== LC-MS negative-mode metabolite profile of lungs from lean and db/db female mice after ozone or room air ==

Lungs were collected from female wild-type and db/db mice 24 hours after a 3-hour exposure to room air or 2 ppm ozone, after the blood was flushed out. db/db mice lack a working leptin receptor, so they overeat and become obese and diabetic. Ozone is an oxidant pollutant that injures the lung lining.

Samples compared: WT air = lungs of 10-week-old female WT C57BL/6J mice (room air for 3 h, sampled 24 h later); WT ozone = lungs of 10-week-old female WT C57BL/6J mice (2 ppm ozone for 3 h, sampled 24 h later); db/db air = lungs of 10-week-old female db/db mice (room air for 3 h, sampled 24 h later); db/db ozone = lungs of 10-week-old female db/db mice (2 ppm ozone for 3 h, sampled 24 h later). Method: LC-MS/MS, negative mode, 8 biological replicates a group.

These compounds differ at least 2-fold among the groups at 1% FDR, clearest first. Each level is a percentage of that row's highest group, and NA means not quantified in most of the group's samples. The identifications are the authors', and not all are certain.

* FA 14:1 — WT air = 19, WT ozone = 24, db/db air = 79, db/db ozone = 100
* Palmitoleic acid — WT air = 24, WT ozone = 27, db/db air = 87, db/db ozone = 100
* Stearidonic acid — WT air = 40, WT ozone = 35, db/db air = 100, db/db ozone = 95
* FA 18:3 — WT air = 34, WT ozone = 45, db/db air = 100, db/db ozone = 100
* Mead acid — WT air = 47, WT ozone = 33, db/db air = 100, db/db ozone = 91
* EPA — WT air = 39, WT ozone = 45, db/db air = 100, db/db ozone = 98
* Phenol sulfate — WT air = 26, WT ozone = 24, db/db air = 62, db/db ozone = 100
* Hippuric acid — WT air = 47, WT ozone = 29, db/db air = 90, db/db ozone = 100
* Maltotetraose — WT air = 48, WT ozone = 37, db/db air = 100, db/db ozone = 72
* S-Lactoylglutathione — WT air = 72, WT ozone = 17, db/db air = 80, db/db ozone = 100
* Maltopentaose — WT air = 50, WT ozone = 23, db/db air = 100, db/db ozone = 32
* 3'-AMP — WT air = 67, WT ozone = 32, db/db air = 100, db/db ozone = 57
* Equol sulfate — WT air = 61, WT ozone = 32, db/db air = 46, db/db ozone = 100
* LPI 16:0 — WT air = 54, WT ozone = 35, db/db air = 67, db/db ozone = 100
* LPI 18:0 — WT air = 52, WT ozone = 30, db/db air = 66, db/db ozone = 100
* Indoxyl sulfate — WT air = 60, WT ozone = 45, db/db air = 46, db/db ozone = 100

Myristoleic and palmitoleic acids, products of de novo lipogenesis and desaturation, are several-fold higher in both db/db groups than in wild-type lungs, and several polyunsaturated fatty acids rise in parallel. Gut-microbial conjugates such as phenol sulfate and indoxyl sulfate peak in ozone-exposed db/db lungs. These may partly reflect circulating metabolites in a systemically altered animal rather than lung metabolism alone.